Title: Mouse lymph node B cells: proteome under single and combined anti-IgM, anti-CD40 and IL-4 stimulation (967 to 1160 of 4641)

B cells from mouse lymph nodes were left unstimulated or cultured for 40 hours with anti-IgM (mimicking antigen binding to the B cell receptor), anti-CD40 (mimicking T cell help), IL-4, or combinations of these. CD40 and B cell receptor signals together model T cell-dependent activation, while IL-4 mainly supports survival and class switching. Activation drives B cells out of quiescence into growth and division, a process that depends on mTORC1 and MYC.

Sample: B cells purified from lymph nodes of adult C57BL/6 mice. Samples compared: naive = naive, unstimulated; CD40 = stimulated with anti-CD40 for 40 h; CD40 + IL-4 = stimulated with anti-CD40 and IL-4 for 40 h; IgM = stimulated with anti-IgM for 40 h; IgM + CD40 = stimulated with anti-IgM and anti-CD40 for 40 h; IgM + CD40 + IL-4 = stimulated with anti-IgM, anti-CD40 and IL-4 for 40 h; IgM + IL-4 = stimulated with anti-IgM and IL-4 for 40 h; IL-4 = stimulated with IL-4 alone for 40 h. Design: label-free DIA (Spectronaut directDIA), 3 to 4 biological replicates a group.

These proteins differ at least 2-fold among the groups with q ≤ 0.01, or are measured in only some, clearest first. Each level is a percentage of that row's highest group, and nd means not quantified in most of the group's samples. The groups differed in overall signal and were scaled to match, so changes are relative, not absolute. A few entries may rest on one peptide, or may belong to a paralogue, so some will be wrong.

symbol	accession	name	naive	CD40	CD40 + IL-4	IgM	IgM + CD40	IgM + CD40 + IL-4	IgM + IL-4	IL-4
Idnk	Q8R0J8	Probable gluconokinase	100	38	22	8	16	18	29	51
Odf2	A3KGV1	Outer dense fiber protein 2	100	32	19	13	16	15	15	28
Pam16	Q9CQV1	Mitochondrial import inner membrane translocase subunit TIM16	21	58	100	78	97	100	93	64
Eprs1	Q8CGC7	Bifunctional glutamate/proline--tRNA ligase	32	47	69	67	76	100	93	58
Cd2	P08920	T-cell surface antigen CD2	83	100	47	9	14	15	10	90
G3bp1	P97855	Ras GTPase-activating protein-binding protein 1	27	48	73	84	100	86	83	48
Tmem62	Q8BXJ9	Transmembrane protein 62	nd	77	19	100	89	47	29	19
Zdhhc18	Q5Y5T2	Palmitoyltransferase ZDHHC18	63	100	4	25	20	10	19	48
Lcp1	Q61233	Plastin-2	100	100	39	66	60	37	35	57
Rsl1d1	Q8BVY0	Ribosomal L1 domain-containing protein 1	28	52	83	76	91	100	88	47
Nfx1	B1AY10	Transcriptional repressor NF-X1	21	31	74	50	67	97	100	74
Sting1	Q3TBT3	Stimulator of interferon genes protein	100	98	67	33	46	32	28	56
Lnpk	Q7TQ95	Endoplasmic reticulum junction formation protein lunapark	24	69	88	86	87	100	96	71
Arhgap15	Q811M1	Rho GTPase-activating protein 15	100	62	41	25	22	19	20	59
Aacs	Q9D2R0	Acetoacetyl-CoA synthetase	23	63	100	61	80	86	81	94
Nipsnap2	O55126	Protein NipSnap homolog 2	100	64	30	27	23	25	27	63
Jade3	Q6IE82	Protein Jade-3	nd	10	77	40	68	99	100	24
Jak2	Q62120	Tyrosine-protein kinase JAK2	19	17	58	75	35	70	95	100
Nuf2	Q99P69	Kinetochore protein Nuf2	nd	2	100	31	27	28	24	7
Daxx	O35613	Death domain-associated protein 6	100	46	31	22	29	24	20	36
Tex30	Q3TUU5	Testis-expressed protein 30	13	20	45	83	100	81	48	22
Wasf2	Q8BH43	Actin-binding protein WASF2	90	100	33	55	42	32	29	49
Cblb	Q3TTA7	E3 ubiquitin-protein ligase CBL-B	100	89	36	29	42	15	24	63
Cnn2	Q08093	Calponin-2	100	58	37	39	30	28	27	47
Kif20a	P97329	Kinesin-like protein KIF20A	nd	12	62	98	100	76	78	14
Map2	P20357	Microtubule-associated protein 2	nd	nd	15	21	10	80	100	21
Tacc2	Q9JJG0	Transforming acidic coiled-coil-containing protein 2	20	13	36	44	23	65	100	37
Utp20	Q5XG71	Small subunit processome component 20 homolog	32	63	78	91	100	99	85	54
Tgfbr2	Q62312	TGF-beta receptor type-2	55	100	38	58	41	12	22	54
Cracdl	E9Q3M9	E9Q3Capping protein inhibiting regulator of actin like	10	100	14	29	nd	17	11	22
Incenp	Q9WU62	Inner centromere protein	nd	17	87	100	98	90	87	21
Paat	Q9D2Q3	ATPase PAAT	14	17	51	51	72	90	100	23
Nck2	O55033	Cytoplasmic protein NCK2	12	23	44	8	14	87	100	57
Npc2	Q9Z0J0	NPC intracellular cholesterol transporter 2	20	49	100	56	54	78	87	98
Ipo7	Q9EPL8	Importin-7	29	43	63	85	100	88	74	38
Sord	Q64442	Sorbitol dehydrogenase	100	58	41	13	12	22	25	52
Slc39a8	Q91W10	Metal cation symporter ZIP8	nd	100	nd	8	nd	7	7	39
Knl1	Q66JQ7	Outer kinetochore KNL1 complex subunit KNL1	nd	11	58	66	100	68	63	7
Ipo4	Q8VI75	Importin-4	25	55	91	83	85	100	99	61
Aars2	Q14CH7	Alanine--tRNA ligase, mitochondrial	20	36	73	66	72	92	100	55
Kdm3a	Q6PCM1	Lysine-specific demethylase 3A	17	11	94	65	95	100	96	41
Polr1c	P52432	DNA-directed RNA polymerases I and III subunit RPAC1	29	47	60	91	100	84	78	39
Gng12	Q9DAS9	Guanine nucleotide-binding protein G(I)/G(S)/G(O) subunit gamma-12	nd	11	67	33	38	80	100	51
Rassf5	Q5EBH1	Ras association domain-containing protein 5	100	54	29	36	24	19	23	53
Gnl3	Q8CI11	Guanine nucleotide-binding protein-like 3	32	63	80	79	100	87	68	47
Mrps6	P58064	Small ribosomal subunit protein bS6m	22	59	83	95	100	91	81	60
Prkaa1	Q5EG47	5'-AMP-activated protein kinase catalytic subunit alpha-1	100	81	51	46	37	27	28	71
Pa2g4	P50580	Proliferation-associated protein 2G4	27	56	71	89	100	89	74	42
Gspt1	Q8R050	Eukaryotic peptide chain release factor GTP-binding subunit ERF3A	35	64	78	90	89	100	95	63
Ctss	O70370	Cathepsin S	47	100	36	61	55	29	24	56
Srpra	Q9DBG7	Signal recognition particle receptor subunit alpha	28	48	84	84	91	100	86	65
Slc25a12	Q8BH59	Electrogenic aspartate/glutamate antiporter SLC25A12, mitochondrial	100	69	42	34	29	29	30	64
Rtel1	Q0VGM9	Regulator of telomere elongation helicase 1	nd	nd	22	13	16	49	100	17
ODAD3	Q8BSN3	Outer dynein arm-docking complex subunit 3	38	100	10	39	51	20	13	16
Fbxl8	Q8CIG9	F-box/LRR-repeat protein 8	100	36	22	16	12	12	16	36
Trim27	Q62158	Zinc finger protein RFP	17	24	66	40	65	100	76	40
Bpnt1	Q9Z0S1	3'(2'),5'-bisphosphate nucleotidase 1	100	67	47	54	51	34	30	66
Gdi1	P50396	Rab GDP dissociation inhibitor alpha	100	82	34	41	37	31	27	66
Plekho2	Q8K124	Pleckstrin homology domain-containing family O member 2	87	100	47	36	27	27	28	89
Sh3bp2	Q06649	SH3 domain-binding protein 2	71	51	44	22	20	36	56	100
Mast4	Q811L6	Microtubule-associated serine/threonine-protein kinase 4	100	41	10	15	11	8	8	14
Sh2d2a	Q9QXK9	SH2 domain-containing protein 2A	8	13	10	52	43	50	100	19
Samd4b	Q80XS6	Protein Smaug homolog 2	20	25	72	40	61	100	97	65
Cbfa2t3	O54972	Protein CBFA2T3	9	18	83	87	76	44	100	63
Ca13	Q9D6N1	Carbonic anhydrase 13	nd	nd	75	57	69	100	70	9
Stub1	Q9WUD1	E3 ubiquitin-protein ligase CHIP	28	66	61	100	98	97	83	51
Tmem259	Q8CIV2	Membralin	17	57	91	28	52	74	100	78
Tk1	P04184	Thymidine kinase, cytosolic	nd	21	48	100	84	53	50	22
Nfat5	Q9WV30	Nuclear factor of activated T-cells 5	6	26	nd	89	100	7	nd	7
Afg1l	Q3V384	AFG1-like ATPase	100	74	33	24	32	11	12	56
Klhl22	Q99JN2	Kelch-like protein 22	nd	7	100	nd	nd	53	58	61
Ddx54	Q8K4L0	ATP-dependent RNA helicase DDX54	18	16	60	87	100	81	77	27
Arid3a	Q62431	AT-rich interactive domain-containing protein 3A	24	32	79	90	87	86	100	55
Mrps35	Q8BJZ4	Small ribosomal subunit protein mS35	30	65	93	87	100	100	96	62
Cyrib	Q921M7	CYFIP-related Rac1 interactor B	100	80	39	48	46	33	28	53
Nudt4	Q8R2U6	Diphosphoinositol polyphosphate phosphohydrolase 2	15	23	82	76	88	100	97	29
Rpl27	P61358	Large ribosomal subunit protein eL27	30	60	57	100	100	82	63	42
Fli1	P26323	Friend leukemia integration 1 transcription factor	100	79	68	32	30	30	31	70
Atp6v0c	P63082	V-type proton ATPase 16 kDa proteolipid subunit c	100	34	16	26	21	17	16	24
Tbl3	Q8C4J7	Transducin beta-like protein 3	30	52	73	80	100	90	75	49
Rac1	P63001	Ras-related C3 botulinum toxin substrate 1	100	74	46	41	37	33	37	64
Plaur	P35456	Urokinase plasminogen activator surface receptor	30	62	34	74	44	6	22	100
Sptbn1	Q62261	Spectrin beta chain, non-erythrocytic 1	100	66	36	41	34	34	32	55
Cdc34	Q8CFI2	Ubiquitin-conjugating enzyme E2 R1	18	48	43	88	100	87	58	28
Tgfb1	P04202	Transforming growth factor beta-1 proprotein	31	44	23	100	65	54	42	21
Nsf	P46460	Vesicle-fusing ATPase	100	89	39	68	52	34	34	66
Endod1	Q8C522	Endonuclease domain-containing 1 protein	100	84	49	60	50	8	7	59
Ppid	Q9CR16	Peptidyl-prolyl cis-trans isomerase D	28	50	55	84	100	85	69	41
Gaa	P70699	Lysosomal alpha-glucosidase	20	40	74	58	46	78	100	74
Rpl32	P62911	Large ribosomal subunit protein eL32	20	30	80	92	87	96	100	47
Tes	P47226	Testin	48	51	93	33	32	81	77	100
Alkbh1	P0CB42	Nucleic acid dioxygenase ALKBH1	nd	50	14	79	100	41	14	11
Ostf1	Q62422	Osteoclast-stimulating factor 1	100	80	33	49	45	30	25	55
Hbs1l	Q69ZS7	HBS1-like protein	23	45	65	79	100	98	85	42
Pfkfb4	Q6DTY7	6-phosphofructo-2-kinase/fructose-2,6-bisphosphatase 4	100	58	21	29	17	19	23	55
Hmgb2	P30681	High mobility group protein B2	100	61	41	35	31	32	38	51
Macroh2a2	Q8CCK0	Core histone macro-H2A.2	nd	100	33	nd	nd	16	20	69
Rab5b	P61021	Ras-related protein Rab-5B	100	99	52	42	32	27	26	87
Rps6kb2	Q9Z1M4	Ribosomal protein S6 kinase beta-2	100	46	32	21	16	23	31	46
Camlg	P49070	Guided entry of tail-anchored proteins factor CAMLG	nd	18	96	45	70	21	100	5
Dcps	Q9DAR7	m7GpppX diphosphatase	100	68	34	45	42	35	33	50
Gart	Q64737	Trifunctional purine biosynthetic protein adenosine-3	31	46	63	85	100	91	79	36
Nol11	Q8BJW5	Nucleolar protein 11	25	50	81	74	94	100	87	48
H1-0	P10922	Histone H1.0	100	82	31	25	19	24	21	54
Fam104a	A2A6P4	A2A6Family with sequence similarity 104, member A	84	60	69	29	21	29	41	100
P2rx4	Q9JJX6	P2X purinoceptor 4	100	96	52	48	28	23	19	63
Col1a1	P11087	Collagen alpha-1(I) chain	42	100	11	2	4	nd	12	12
Ubn2	Q80WC1	Ubinuclein-2	15	31	75	53	60	83	100	53
Stard10	Q9JMD3	START domain-containing protein 10	100	53	13	17	nd	6	8	39
Serbp1	Q9CY58	SERPINE1 mRNA-binding protein 1	25	68	90	95	97	100	93	64
Dtl	Q3TLR7	Denticleless protein homolog	nd	13	53	59	100	49	56	14
Tnfrsf13b	Q9ET35	Tumor necrosis factor receptor superfamily member 13B	16	54	16	100	61	28	44	19
Dennd6a	Q8BH65	Protein DENND6A	100	30	45	21	13	18	48	73
Hace1	Q3U0D9	E3 ubiquitin-protein ligase HACE1	100	34	13	13	11	6	10	29
Anapc10	Q8K2H6	Anaphase-promoting complex subunit 10	11	17	53	67	100	89	88	41
Ftsj1	Q8CBC7	tRNA (cytidine(32)/guanosine(34)-2'-O)-methyltransferase	17	57	71	89	96	100	91	52
Casp4	P70343	Caspase-4	nd	14	45	71	83	100	85	18
Cisd3	B1AR13	CDGSH iron-sulfur domain-containing protein 3, mitochondrial	66	55	45	21	13	28	37	100
Pdcd10	Q8VE70	Programmed cell death protein 10	100	85	37	57	48	35	34	57
Nvl	Q9DBY8	Nuclear valosin-containing protein-like	31	51	95	78	89	100	96	64
Q3TTL0	Q3TTL0	Uncharacterized protein C3orf38 homolog	10	57	91	83	100	82	78	82
Mrps15	Q9DC71	Small ribosomal subunit protein uS15m	28	70	76	94	100	93	87	58
H2-T23	P06339	H-2 class I histocompatibility antigen, D-37 alpha chain	26	54	87	37	75	100	76	81
Serpind1	P49182	Heparin cofactor 2	70	100	23	7	8	11	nd	32
Cd72	P21855	B-cell differentiation antigen CD72	65	100	27	99	67	41	42	41
Lias	Q99M04	Lipoyl synthase, mitochondrial	25	38	48	80	100	94	67	23
Gpr171	Q8BG55	G-protein coupled receptor 171	nd	100	30	66	50	16	11	55
Znf276	Q8CE64	Zinc finger protein 276	100	21	44	11	6	13	33	74
Dennd2d	Q91VV4	DENN domain-containing protein 2D	100	99	28	26	17	26	33	75
Ghdc	Q99J23	GH3 domain-containing protein	100	19	20	5	3	13	13	19
Rps9	Q6ZWN5	Small ribosomal subunit protein uS4	28	43	58	94	100	85	68	42
Egr1	P08046	Early growth response protein 1	nd	9	nd	7	nd	100	83	nd
Polrmt	Q8BKF1	DNA-directed RNA polymerase, mitochondrial	20	16	77	49	77	87	100	24
Inpp4a	Q9EPW0	Inositol polyphosphate-4-phosphatase type I A	nd	13	31	66	45	63	100	35
Prkcb	P68404	Protein kinase C beta type	100	89	33	56	44	30	31	58
Alpl	P09242	Alkaline phosphatase, tissue-nonspecific isozyme	nd	45	58	100	100	39	32	18
Rassf2	Q8BMS9	Ras association domain-containing protein 2	100	89	50	45	31	30	33	73
Q9CRW3	Q9CRW3	UPF0538 protein C2orf76 homolog	100	55	13	19	17	14	nd	35
Efemp1	Q8BPB5	EGF-containing fibulin-like extracellular matrix protein 1	20	100	nd	4	nd	nd	nd	nd
Ece1	Q4PZA2	Endothelin-converting enzyme 1	14	11	80	51	55	50	100	62
Stk4	Q9JI11	Serine/threonine-protein kinase 4	100	93	50	55	47	36	40	79
Prmt6	Q6NZB1	Protein arginine N-methyltransferase 6	20	49	75	69	79	94	100	65
Rwdd4	Q9CPR1	RWD domain-containing protein 4	26	64	69	95	100	93	74	48
Cmpk1	Q9DBP5	UMP-CMP kinase	100	65	31	42	39	34	31	45
Pes1	Q9EQ61	Pescadillo homolog	36	53	76	85	100	86	71	63
Mier1	Q5UAK0	Mesoderm induction early response protein 1	8	96	13	100	88	35	17	19
Nfyc	P70353	Nuclear transcription factor Y subunit gamma	100	62	38	33	31	32	35	49
Rhoh	Q9D3G9	Rho-related GTP-binding protein RhoH	100	84	29	33	14	12	19	72
Timm21	Q8CCM6	Mitochondrial import inner membrane translocase subunit Tim21	24	66	66	100	93	92	77	43
Ccnh	Q61458	Cyclin-H	22	36	75	85	95	100	87	47
Polr1d	P97304	DNA-directed RNA polymerases I and III subunit RPAC2	27	43	51	89	100	77	65	35
Borcs6	Q9D6W8	BLOC-1-related complex subunit 6	100	44	40	12	17	24	32	59
Pdcd2l	Q8C5N5	Programmed cell death protein 2-like	14	36	99	65	66	82	100	61
St6galnac4	Q9R2B6	Alpha-N-acetyl-neuraminyl-2,3-beta-galactosyl-1,3-N-acetyl-galactosaminide alpha-2,6-sialyltransferase	9	19	52	62	100	48	62	48
Haus1	Q8BHX1	HAUS augmin-like complex subunit 1	29	9	58	22	23	40	56	100
Nudt5	Q9JKX6	ADP-sugar pyrophosphatase	34	56	45	91	100	80	57	30
Stim2	P83093	Stromal interaction molecule 2	24	41	58	67	54	75	100	56
Nab1	Q61122	NGFI-A-binding protein 1	13	39	73	71	100	87	78	39
Sqstm1	Q64337	Sequestosome-1	29	58	75	74	78	100	95	65
Capg	P24452	Macrophage-capping protein	100	72	42	40	26	45	54	84
Bin2	D3Z6Q9	Bridging integrator 2	100	64	45	36	27	28	33	97
Trio	Q0KL02	Triple functional domain protein	3	nd	100	nd	71	42	97	71
Ttpal	Q9D3D0	Alpha-tocopherol transfer protein-like	100	74	41	34	32	32	29	63
Nup62	Q63850	Nuclear pore glycoprotein p62	29	56	94	87	99	100	85	55
Parp10	Q8CIE4	Protein mono-ADP-ribosyltransferase PARP10	82	53	92	22	42	39	53	100
Ddx28	Q9CWT6	Probable ATP-dependent RNA helicase DDX28	15	54	63	87	100	87	85	41
Rab2b	P59279	Ras-related protein Rab-2B	79	73	48	31	22	21	27	100
Clspn	Q80YR7	Claspin	nd	10	95	97	100	90	98	27
Atpaf2	Q91YY4	ATP synthase mitochondrial F1 complex assembly factor 2	26	53	83	90	100	94	88	52
Polr2d	Q9D7M8	DNA-directed RNA polymerase II subunit RPB4	36	24	78	98	100	85	76	73
Txn	P10639	Thioredoxin	21	48	75	81	93	100	78	38
Paxx	Q8K0Y7	Protein PAXX	100	77	23	21	17	9	25	52
Nsa2	Q9CR47	Ribosome biogenesis protein NSA2 homolog	29	46	72	82	100	73	73	45
Iglc2	P01844	Ig lambda-2 chain C region	50	76	98	19	17	25	36	100
Frg1	P97376	Protein FRG1	100	73	38	45	45	36	34	52
Mrpl42	Q9CPV3	Large ribosomal subunit protein mL42	17	57	84	71	86	100	98	77
Mphosph10	Q810V0	U3 small nucleolar ribonucleoprotein protein MPP10	31	50	83	80	100	94	76	50
Pwp2	Q8BU03	Periodic tryptophan protein 2 homolog	36	48	80	83	100	93	79	52
Nat2	P50295	Arylamine N-acetyltransferase 2	100	64	25	39	37	31	27	42
Ankrd13a	Q80UP5	Ankyrin repeat domain-containing protein 13A	90	100	42	61	50	34	33	60
Tfdp1	Q08639	Transcription factor Dp-1	nd	33	52	80	97	100	67	28
Smarca2	Q6DIC0	SWI/SNF-related matrix-associated actin-dependent regulator of chromatin subfamily A member 2	100	64	36	37	33	28	28	46
Adss2	P46664	Adenylosuccinate synthetase isozyme 2	27	43	56	76	79	91	100	49
Esyt1	Q3U7R1	Extended synaptotagmin-1	100	68	43	49	39	27	32	71
Cbx8	Q9QXV1	Chromobox protein homolog 8	79	100	20	39	23	22	15	26
Nusap1	Q9ERH4	Nucleolar and spindle-associated protein 1	nd	18	100	69	52	69	76	33
Ahsg	P29699	Alpha-2-HS-glycoprotein	59	100	30	19	12	13	13	53
Kyat1	Q8BTY1	Kynurenine--oxoglutarate transaminase 1	100	23	nd	10	9	12	19	29
Ucp2	P70406	Dicarboxylate carrier UCP2	16	37	53	51	61	100	71	54
Noc2l	Q9WV70	Nucleolar complex protein 2 homolog	29	53	74	88	100	91	81	49
Ass1	P16460	Argininosuccinate synthase	33	34	51	35	31	100	93	69
Lin7c	O88952	Protein lin-7 homolog C	25	61	62	100	94	85	78	51
Glud1	P26443	Glutamate dehydrogenase 1, mitochondrial	100	73	40	45	42	38	37	58
Hmmr	Q00547	Hyaluronan mediated motility receptor	nd	nd	55	97	98	100	79	13